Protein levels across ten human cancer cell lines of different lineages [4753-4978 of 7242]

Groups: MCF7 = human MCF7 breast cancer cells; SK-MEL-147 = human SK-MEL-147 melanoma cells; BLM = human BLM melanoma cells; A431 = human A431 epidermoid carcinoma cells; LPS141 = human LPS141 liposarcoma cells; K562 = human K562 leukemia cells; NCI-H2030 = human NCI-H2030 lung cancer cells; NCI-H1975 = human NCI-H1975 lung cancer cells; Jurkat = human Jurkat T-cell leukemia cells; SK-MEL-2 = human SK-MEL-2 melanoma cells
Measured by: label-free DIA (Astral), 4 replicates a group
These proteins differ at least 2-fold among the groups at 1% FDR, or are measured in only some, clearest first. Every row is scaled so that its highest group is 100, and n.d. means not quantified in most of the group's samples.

symbol	name	MCF7	SK-MEL-147	BLM	A431	LPS141	K562	NCI-H2030	NCI-H1975	Jurkat	SK-MEL-2
NAAA	N-acylethanolamine-hydrolyzing acid amidase	95	87	100	57	73	39	70	49	90	51
PTRH2	Peptidyl-tRNA hydrolase 2, mitochondrial	100	69	53	49	72	62	48	38	37	48
RPL15	Large ribosomal subunit protein eL15	70	91	100	78	91	33	83	83	76	77
ALG1	Chitobiosyldiphosphodolichol beta-mannosyltransferase	62	56	71	92	44	60	75	67	85	100
NDUFB7	NADH dehydrogenase [ubiquinone] 1 beta subcomplex subunit 7	72	54	68	90	41	100	95	89	42	91
SPCS2	Signal peptidase complex subunit 2	100	78	63	67	85	83	43	59	55	68
PRPS2	Ribose-phosphate pyrophosphokinase 2	41	79	42	88	43	55	72	100	96	48
PELI2	E3 ubiquitin-protein ligase pellino homolog 2	n.d.	n.d.	n.d.	n.d.	26	n.d.	n.d.	n.d.	100	16
DYNC2I2	Cytoplasmic dynein 2 intermediate chain 2	70	35	89	54	39	33	100	45	68	40
PFN3	Profilin-3	68	55	100	56	68	30	77	82	70	55
CHAMP1	Chromosome alignment-maintaining phosphoprotein 1	60	100	62	61	99	58	49	63	88	70
CYP4F11	Cytochrome P450 4F11	16	n.d.	n.d.	45	n.d.	n.d.	100	n.d.	n.d.	n.d.
ACSS3	Acyl-CoA synthetase short-chain family member 3, mitochondrial	32	n.d.	n.d.	n.d.	n.d.	n.d.	n.d.	n.d.	n.d.	100
PRKAA2	5'-AMP-activated protein kinase catalytic subunit alpha-2	n.d.	67	45	n.d.	24	n.d.	100	n.d.	n.d.	42
COPRS	Coordinator of PRMT5 and differentiation stimulator	34	23	46	56	40	51	72	100	61	30
METAP1	Methionine aminopeptidase 1	64	69	100	61	75	62	39	61	65	62
GK2/GK/GK3	Glycerol kinase 2	n.d.	16	19	n.d.	n.d.	43	31	35	29	100
SAGE1	Sarcoma antigen 1	n.d.	n.d.	15	n.d.	n.d.	100	n.d.	n.d.	n.d.	100
ARNT	Aryl hydrocarbon receptor nuclear translocator	100	47	43	65	48	58	79	69	60	42
BCKDHB	2-oxoisovalerate dehydrogenase subunit beta, mitochondrial	50	37	73	88	63	35	73	55	100	63
INPP4A	Inositol polyphosphate-4-phosphatase type I A	33	26	39	32	31	28	37	31	100	27
SHKBP1	SH3KBP1-binding protein 1	43	76	42	100	50	38	76	33	86	44
EIPR1	EARP and GARP complex-interacting protein 1	48	51	37	49	42	55	56	49	100	60
SNAPC1	snRNA-activating protein complex subunit 1	51	100	92	37	68	29	44	50	47	60
ANKRD27	Ankyrin repeat domain-containing protein 27	76	49	88	83	52	100	64	40	55	74
TEX2	Testis-expressed protein 2	100	30	38	57	38	31	25	39	30	69
POLDIP2	Polymerase delta-interacting protein 2	58	57	58	55	43	55	64	100	72	71
PLRG1	Pleiotropic regulator 1	44	81	74	79	85	77	78	73	100	60
NSMAF	Protein FAN	53	86	61	54	100	57	73	42	96	61
ATAD1	Outer mitochondrial transmembrane helix translocase	66	50	54	95	64	43	100	67	44	60
UQCC2	Ubiquinol-cytochrome c reductase complex assembly factor 2	60	53	88	61	40	52	100	44	51	59
FAM50A	Protein FAM50A	85	73	100	35	88	62	46	87	62	67
RBM15B	Putative RNA-binding protein 15B	51	100	70	33	46	28	37	73	75	40
TAF6L	TAF6-like RNA polymerase II p300/CBP-associated factor-associated factor 65 kDa subunit 6L	54	76	100	55	45	56	68	94	85	59
RASAL3	RAS protein activator like-3	n.d.	n.d.	n.d.	n.d.	22	n.d.	n.d.	n.d.	100	n.d.
ANK2	Ankyrin-2	n.d.	51	20	n.d.	65	n.d.	23	n.d.	n.d.	100
PSMB3	Proteasome subunit beta type-3	82	68	72	80	80	49	81	66	100	84
FKBP11	Peptidyl-prolyl cis-trans isomerase FKBP11	40	35	75	n.d.	25	n.d.	100	72	74	28
OPHN1	Oligophrenin-1	34	52	100	28	55	n.d.	47	39	n.d.	49
NELFE	Negative elongation factor E	100	90	66	42	64	100	75	92	75	96
RPRD2	Regulation of nuclear pre-mRNA domain-containing protein 2	100	77	60	57	48	54	51	70	58	51
NDUFA2	NADH dehydrogenase [ubiquinone] 1 alpha subcomplex subunit 2	100	59	93	83	37	67	82	78	37	80
BOLA3	BolA-like protein 3	41	43	47	31	53	93	100	34	42	39
RPRD1B	Regulation of nuclear pre-mRNA domain-containing protein 1B	55	76	82	70	95	98	75	41	100	76
WDR1	WD repeat-containing protein 1	48	45	38	32	47	41	74	81	100	73
ENY2	Transcription and mRNA export factor ENY2	100	48	43	39	53	64	37	29	46	46
SETDB1	Histone-lysine N-methyltransferase SETDB1	100	57	58	73	53	50	47	50	42	56
FBXL12	F-box/LRR-repeat protein 12	41	86	48	37	87	59	55	62	91	100
RANBP6	Ran-binding protein 6	29	64	100	42	72	28	42	47	64	32
PRMT1	Protein arginine N-methyltransferase 1	83	91	91	71	82	45	100	72	77	61
ACAD11	Acyl-CoA dehydrogenase family member 11	100	32	32	76	n.d.	n.d.	39	37	n.d.	64
ARL6	ADP-ribosylation factor-like protein 6	26	50	86	100	52	n.d.	35	59	69	63
LDLRAP1	Low density lipoprotein receptor adapter protein 1	52	33	67	100	63	85	59	78	47	99
MTFR2	Mitochondrial fission regulator 2	41	n.d.	39	62	n.d.	100	94	43	76	30
ARGLU1	Arginine and glutamate-rich protein 1	46	97	48	71	100	64	40	44	98	44
UPF3B	Regulator of nonsense transcripts 3B	71	48	66	73	48	100	43	65	97	54
SLC25A30	Kidney mitochondrial carrier protein 1	100	37	20	21	47	22	56	n.d.	42	23
HSD3B7	3 beta-hydroxysteroid dehydrogenase type 7	100	n.d.	n.d.	n.d.	n.d.	23	78	22	n.d.	n.d.
APOBEC3F	DNA dC->dU-editing enzyme APOBEC-3F	n.d.	14	n.d.	100	36	23	93	22	17	36
KLHL26	Kelch-like protein 26	37	60	27	77	19	64	100	59	32	n.d.
SBF1	Myotubularin-related protein 5	72	71	37	100	73	51	57	80	93	50
CCDC137	Coiled-coil domain-containing protein 137	76	65	70	81	72	76	100	33	98	77
LRRC8D	Volume-regulated anion channel subunit LRRC8D	16	21	43	100	36	29	14	29	15	20
DAD1	Dolichyl-diphosphooligosaccharide--protein glycosyltransferase subunit DAD1	100	81	78	73	100	39	70	82	46	71
GOLGA2	Golgin subfamily A member 2	100	35	64	62	53	98	62	58	40	62
ENOPH1	Enolase-phosphatase E1	100	69	87	55	84	39	35	70	92	96
CENPI	Centromere protein I	38	36	51	27	65	40	100	56	48	46
PTPN13	Tyrosine-protein phosphatase non-receptor type 13	46	35	82	100	39	n.d.	31	n.d.	n.d.	67
NUDT8	Mitochondrial coenzyme A diphosphatase NUDT8	38	52	n.d.	38	n.d.	39	25	100	92	58
DNAJA2	DnaJ homolog subfamily A member 2	38	71	84	80	50	51	100	76	61	66
PPP3CB	Serine/threonine-protein phosphatase 2B catalytic subunit beta isoform	55	42	100	41	51	38	52	53	64	36
MIER1	Mesoderm induction early response protein 1	39	100	54	81	76	80	34	51	59	50
IL1B	Interleukin-1 beta	n.d.	11	n.d.	100	n.d.	n.d.	n.d.	n.d.	n.d.	n.d.
ANP32A	Acidic leucine-rich nuclear phosphoprotein 32 family member A	87	74	46	78	78	86	92	67	100	49
INSR	Insulin receptor	45	27	16	n.d.	54	n.d.	52	100	30	n.d.
YBEY	Endoribonuclease YbeY	46	100	42	63	32	37	79	35	40	62
ZBTB11	Zinc finger and BTB domain-containing protein 11	69	91	100	80	85	71	45	61	98	81
PTTG1IP	Pituitary tumor-transforming gene 1 protein-interacting protein	61	64	54	37	83	47	36	33	27	100
PAM	Peptidyl-glycine alpha-amidating monooxygenase	n.d.	44	100	33	87	n.d.	n.d.	49	n.d.	63
KIF1B	Kinesin-like protein KIF1B	63	61	95	91	70	56	100	54	40	45
CAND2	Cullin-associated NEDD8-dissociated protein 2	n.d.	n.d.	n.d.	n.d.	n.d.	100	n.d.	n.d.	75	22
MED23	Mediator of RNA polymerase II transcription subunit 23	85	49	68	72	72	41	60	79	100	75
GTSE1	G2 and S phase-expressed protein 1	29	40	53	49	60	74	100	62	88	31
ZBTB10	Zinc finger and BTB domain-containing protein 10	66	90	36	n.d.	99	28	59	100	30	77
PARS2	Probable proline--tRNA ligase, mitochondrial	86	42	41	54	30	100	27	45	70	79
COQ3	Ubiquinone biosynthesis O-methyltransferase, mitochondrial	78	41	49	100	58	62	40	44	27	87
TRIM27	Zinc finger protein RFP	52	53	54	43	72	100	81	57	74	58
WDR89	WD repeat-containing protein 89	49	70	79	41	43	72	73	87	100	56
THBS3	Thrombospondin-3	n.d.	n.d.	n.d.	n.d.	n.d.	n.d.	100	22	n.d.	n.d.
BCL7C	B-cell CLL/lymphoma 7 protein family member C	96	75	54	58	54	100	36	66	51	45
STON2	Stonin-2	n.d.	n.d.	n.d.	n.d.	n.d.	100	n.d.	37	23	n.d.
SLC38A5	Sodium-coupled neutral amino acid transporter 5	n.d.	n.d.	n.d.	100	n.d.	60	n.d.	n.d.	22	n.d.
ADSS2	Adenylosuccinate synthetase isozyme 2	49	100	55	82	50	65	47	93	68	84
DCUN1D4	DCN1-like protein 4	75	54	90	100	50	21	85	76	42	95
ARF3	ADP-ribosylation factor 3	38	32	n.d.	100	56	n.d.	27	n.d.	n.d.	35
LRRC42	Leucine-rich repeat-containing protein 42	53	85	99	62	100	45	82	44	41	42
DUSP4	Dual specificity protein phosphatase 4	n.d.	11	n.d.	n.d.	5	n.d.	29	n.d.	n.d.	100
TMEM177	Transmembrane protein 177	54	27	61	48	32	98	35	39	32	100
FKBP2	Peptidyl-prolyl cis-trans isomerase FKBP2	49	83	74	47	100	70	62	86	59	65
KANSL3	KAT8 regulatory NSL complex subunit 3	34	49	43	40	57	48	35	30	100	58
FAF2	FAS-associated factor 2	97	59	60	65	100	62	55	42	41	89
GLI1	Zinc finger protein GLI1	n.d.	n.d.	n.d.	n.d.	100	n.d.	11	n.d.	n.d.	n.d.
VDAC1	Non-selective voltage-gated ion channel VDAC1	60	62	64	57	43	61	75	69	63	100
PPP1R12C	Protein phosphatase 1 regulatory subunit 12C	70	100	70	52	71	53	46	69	53	72
SHB	SH2 domain-containing adapter protein B	44	30	85	63	57	69	44	100	20	48
TRAM2	Translocating chain-associated membrane protein 2	29	47	100	45	51	n.d.	28	37	n.d.	43
TPST1	Protein-tyrosine sulfotransferase 1	21	39	n.d.	44	54	n.d.	63	100	n.d.	44
ATG4A	Cysteine protease ATG4A	18	n.d.	n.d.	n.d.	23	100	n.d.	33	26	n.d.
UBE2M	NEDD8-conjugating enzyme Ubc12	61	91	100	48	62	63	67	77	37	83
FAM234A	Protein FAM234A	87	52	33	67	53	59	100	63	29	59
DNAL1	Dynein axonemal light chain 1	n.d.	33	45	59	23	n.d.	100	35	n.d.	32
ZNF787	Zinc finger protein 787	54	91	89	40	57	100	39	53	37	51
CEP76	Centrosomal protein of 76 kDa	30	60	61	93	73	66	100	54	94	72
VTA1	Vacuolar protein sorting-associated protein VTA1 homolog	56	35	56	66	50	55	100	40	63	51
P2RX4	P2X purinoceptor 4	100	n.d.	n.d.	19	53	36	23	n.d.	n.d.	32
CXXC5	CXXC-type zinc finger protein 5	100	n.d.	n.d.	n.d.	n.d.	21	n.d.	19	n.d.	10
AMOTL1	Angiomotin-like protein 1	22	57	69	50	40	100	38	37	38	70
OTUD4	OTU domain-containing protein 4	62	65	100	75	87	60	43	77	64	81
RANBP9	Ran-binding protein 9	59	58	51	49	80	100	69	64	73	61
SEMA4C	Semaphorin-4C	100	61	36	32	36	97	81	36	n.d.	35
NUDCD3	NudC domain-containing protein 3	56	63	83	75	71	58	100	97	32	71
PRR3	Proline-rich protein 3	27	100	31	27	37	39	71	86	86	32
RABEPK	Rab9 effector protein with kelch motifs	46	45	98	50	46	100	80	98	76	63
WDR36	WD repeat-containing protein 36	50	89	65	75	69	100	64	66	58	90
CPSF4	Cleavage and polyadenylation specificity factor subunit 4	47	55	55	67	46	100	64	41	57	59
SV2A	Synaptic vesicle glycoprotein 2A	n.d.	68	n.d.	n.d.	50	n.d.	n.d.	n.d.	100	26
SIN3B	Paired amphipathic helix protein Sin3b	54	81	54	72	100	35	66	99	79	67
TRMT6	tRNA (adenine(58)-N(1))-methyltransferase non-catalytic subunit TRM6	26	100	58	55	45	32	37	50	76	76
NSDHL	Sterol-4-alpha-carboxylate 3-dehydrogenase, decarboxylating	100	68	77	67	41	48	43	60	67	36
MAT2B	Methionine adenosyltransferase 2 subunit beta	51	87	75	88	78	61	67	48	90	100
POLR2I	DNA-directed RNA polymerase II subunit RPB9	88	73	100	49	66	43	53	43	56	40
CCNYL1	Cyclin-Y-like protein 1	n.d.	20	n.d.	68	72	27	100	73	23	51
SMU1	WD40 repeat-containing protein SMU1	73	50	91	64	61	62	52	67	92	100
SNAPC4	snRNA-activating protein complex subunit 4	80	100	76	53	60	52	26	73	58	72
YY1	Transcriptional repressor protein YY1	100	74	67	68	49	66	65	48	81	41
TIMM10	Mitochondrial import inner membrane translocase subunit Tim10	98	67	63	26	53	100	86	68	40	51
PHKA2	Phosphorylase b kinase regulatory subunit alpha, liver isoform	68	53	37	63	30	61	51	100	72	38
TUBAL3	Tubulin alpha chain-like 3	78	82	75	86	81	24	96	100	58	79
TSPYL5	Testis-specific Y-encoded-like protein 5	91	n.d.	n.d.	n.d.	n.d.	n.d.	n.d.	n.d.	100	29
MRRF	Ribosome-recycling factor, mitochondrial	59	55	100	46	31	63	34	61	68	65
RELA	Transcription factor p65	81	89	96	56	100	57	54	82	59	48
GFRA1	GDNF family receptor alpha-1	100	n.d.	n.d.	n.d.	n.d.	n.d.	n.d.	n.d.	18	n.d.
ALKBH4	Alpha-ketoglutarate-dependent dioxygenase alkB homolog 4	100	42	37	52	40	76	47	55	39	52
MMACHC	Cyanocobalamin reductase / alkylcobalamin dealkylase	37	72	30	51	58	22	69	53	24	100
ZC3HC1	Zinc finger C3HC-type protein 1	38	38	46	56	43	100	65	68	63	76
ATXN1L	Ataxin-1-like	100	72	88	61	64	36	77	54	78	68
DGUOK	Deoxyguanosine kinase, mitochondrial	54	62	36	41	56	36	71	38	55	100
PCNA	Proliferating cell nuclear antigen	65	84	59	100	73	50	47	75	100	70
NLE1	Notchless protein homolog 1	49	83	67	80	64	77	98	76	100	63
RNASEH1	Ribonuclease H1	40	71	52	36	70	40	58	51	100	62
BCL3	B-cell lymphoma 3 protein	91	n.d.	23	56	27	n.d.	100	61	n.d.	n.d.
MTMR1	Phosphatidylinositol-3-phosphate phosphatase MTMR1	93	88	48	100	47	48	47	63	79	52
TRAF1	TNF receptor-associated factor 1	n.d.	17	n.d.	32	16	n.d.	n.d.	30	n.d.	100
TRAPPC10	Trafficking protein particle complex subunit 10	100	49	25	43	41	49	61	38	47	57
TRAPPC2L	Trafficking protein particle complex subunit 2-like protein	100	63	81	59	42	37	75	87	89	70
VPS53	Vacuolar protein sorting-associated protein 53 homolog	83	58	57	64	46	53	69	100	68	57
TMOD1	Tropomodulin-1	n.d.	17	n.d.	n.d.	25	100	n.d.	n.d.	n.d.	n.d.
SLC35B1	Solute carrier family 35 member B1	100	16	16	26	38	n.d.	17	26	41	24
CCDC120	Coiled-coil domain-containing protein 120	68	n.d.	n.d.	100	n.d.	n.d.	n.d.	21	20	n.d.
POLR1E	DNA-directed RNA polymerase I subunit RPA49	16	40	100	21	39	31	16	11	30	32
IFT81	Intraflagellar transport protein 81 homolog	37	40	46	100	n.d.	39	51	30	18	41
STK38	Serine/threonine-protein kinase 38	100	62	65	43	49	54	62	88	49	45
TLE1	Transducin-like enhancer protein 1	50	52	40	n.d.	22	65	24	100	51	62
LMAN1	Protein ERGIC-53	42	47	85	100	90	76	92	83	97	69
NDUFS1	NADH-ubiquinone oxidoreductase 75 kDa subunit, mitochondrial	94	67	100	63	47	80	98	55	43	81
SLFN5	Schlafen family member 5	51	51	n.d.	94	65	n.d.	49	100	52	28
CLGN	Calmegin	n.d.	18	47	n.d.	100	28	24	n.d.	43	n.d.
HPS5	BLOC-2 complex member HPS5	49	57	65	64	71	36	53	61	32	100
ABCC4	ATP-binding cassette sub-family C member 4	40	94	95	56	97	100	82	64	69	58
TBC1D1	TBC1 domain family member 1	100	35	45	45	40	n.d.	30	22	89	32
ORC1	Origin recognition complex subunit 1	46	77	78	58	100	79	88	48	49	64
NUB1	NEDD8 ultimate buster 1	32	34	35	84	46	97	37	48	40	100
ICE2	Little elongation complex subunit 2	46	34	22	54	63	59	75	66	100	36
PLD2	Phospholipase D2	30	20	39	59	34	n.d.	100	75	n.d.	25
KDM5B	Lysine-specific demethylase 5B	100	42	n.d.	27	43	68	34	37	27	33
B4GALT1	Beta-1,4-galactosyltransferase 1	92	41	54	64	50	37	100	57	48	42
MAPK14	Mitogen-activated protein kinase 14	67	67	49	58	67	60	50	75	100	46
HADHB	Trifunctional enzyme subunit beta, mitochondrial	80	53	67	73	54	100	98	48	52	67
NUDCD2	NudC domain-containing protein 2	52	40	72	76	64	97	100	57	72	57
APOBEC3G	DNA dC->dU-editing enzyme APOBEC-3G	n.d.	n.d.	n.d.	100	48	44	n.d.	35	28	60
DDX18	ATP-dependent RNA helicase DDX18	48	100	83	73	52	62	73	49	78	72
ZDHHC20	Palmitoyltransferase ZDHHC20	100	46	46	64	32	15	45	87	66	27
EFR3A	Protein EFR3 homolog A	66	53	45	95	89	68	100	59	43	23
SPRY2	Protein sprouty homolog 2	n.d.	100	13	n.d.	97	n.d.	39	n.d.	n.d.	46
PEX19	Peroxisomal biogenesis factor 19	50	80	59	75	51	80	100	95	64	36
COX19	Cytochrome c oxidase assembly protein COX19	100	31	48	34	50	52	31	45	70	42
PBX1	Pre-B-cell leukemia transcription factor 1	100	n.d.	n.d.	n.d.	21	n.d.	n.d.	76	n.d.	n.d.
TFDP1	Transcription factor Dp-1	29	74	28	78	100	39	46	36	57	27
SLC16A2	Monocarboxylate transporter 8	n.d.	22	19	n.d.	69	n.d.	64	100	n.d.	n.d.
UXS1	UDP-glucuronic acid decarboxylase 1	67	45	54	54	59	26	45	65	33	100
PUDP	Pseudouridine-5'-phosphatase	100	57	80	94	38	85	n.d.	76	51	48
WDFY3	WD repeat and FYVE domain-containing protein 3	62	54	84	39	100	n.d.	32	79	n.d.	45
RABL3	Rab-like protein 3	100	13	11	17	17	17	6	20	14	11
GIGYF1	GRB10-interacting GYF protein 1	82	55	40	54	37	100	82	68	n.d.	68
PTGES	Prostaglandin E synthase	n.d.	n.d.	14	46	48	n.d.	63	100	n.d.	n.d.
ESS2	Splicing factor ESS-2 homolog	36	46	48	46	48	100	56	44	67	52
COMMD2	COMM domain-containing protein 2	79	73	93	98	100	58	83	42	91	59
AP4M1	AP-4 complex subunit mu-1	100	38	49	54	44	42	67	41	67	52
ERN1	Serine/threonine-protein kinase/endoribonuclease IRE1	n.d.	n.d.	n.d.	42	18	100	n.d.	n.d.	65	n.d.
CABIN1	Calcineurin-binding protein cabin-1	52	41	43	47	42	100	53	53	83	69
TSC1	Hamartin	64	56	83	37	78	45	32	68	100	48
STRADA	STE20-related kinase adapter protein alpha	100	35	43	56	55	77	25	46	55	35
KIF5A	Kinesin heavy chain isoform 5A	n.d.	29	n.d.	n.d.	17	100	n.d.	n.d.	n.d.	n.d.
PSMD7	26S proteasome non-ATPase regulatory subunit 7	47	57	51	80	59	100	54	57	55	50
BST2	Bone marrow stromal antigen 2	n.d.	n.d.	49	100	n.d.	77	n.d.	48	30	n.d.
ANKRD28	Serine/threonine-protein phosphatase 6 regulatory ankyrin repeat subunit A	53	54	59	44	64	80	52	68	62	100
SCAMP1	Secretory carrier-associated membrane protein 1	100	58	37	58	46	35	66	55	52	46
TRIM22	E3 ubiquitin-protein ligase TRIM22	n.d.	33	n.d.	28	100	n.d.	n.d.	n.d.	n.d.	n.d.
ZWINT	Outer kinetochore KNL1 complex subunit ZWINT	54	79	100	81	98	84	89	69	84	44
CHCHD3	MICOS complex subunit MIC19	74	47	63	58	56	100	58	71	70	92
QRICH1	Transcriptional regulator QRICH1	55	85	100	61	98	55	70	84	37	56
LIX1L	LIX1-like protein	n.d.	39	61	n.d.	50	34	100	83	54	22
SMARCAL1	SWI/SNF-related matrix-associated actin-dependent regulator of chromatin subfamily A-like protein 1	53	53	100	38	61	46	98	71	82	55
ADPGK	ADP-dependent glucokinase	51	54	44	55	100	33	22	54	47	65
SAP30BP	SAP30-binding protein	100	66	63	64	75	58	49	40	73	50
HNRNPUL2	Heterogeneous nuclear ribonucleoprotein U-like protein 2	100	91	69	75	64	73	58	100	50	61
UNC119B	Protein unc-119 homolog B	61	66	67	58	43	47	62	59	100	43
WDR77	Methylosome protein WDR77	40	43	54	57	61	100	58	69	81	62
TMED9	Transmembrane emp24 domain-containing protein 9	100	50	67	65	75	43	40	43	32	54
ACTR1A	Alpha-centractin	77	79	69	49	59	48	89	100	49	73
MT-CO1	Cytochrome c oxidase subunit 1	100	18	50	57	27	n.d.	54	62	31	52
KMT5C	Histone-lysine N-methyltransferase KMT5C	44	n.d.	17	23	n.d.	100	17	n.d.	38	18
NSL1	Kinetochore-associated protein NSL1 homolog	37	43	41	43	68	84	62	71	100	52
PLCD1	1-phosphatidylinositol 4,5-bisphosphate phosphodiesterase delta-1	27	n.d.	n.d.	n.d.	29	100	n.d.	14	17	16
C1orf50	Uncharacterized protein C1orf50	100	51	44	35	55	59	31	n.d.	55	20
MAPKAPK3	MAP kinase-activated protein kinase 3	31	42	74	70	65	55	48	80	100	48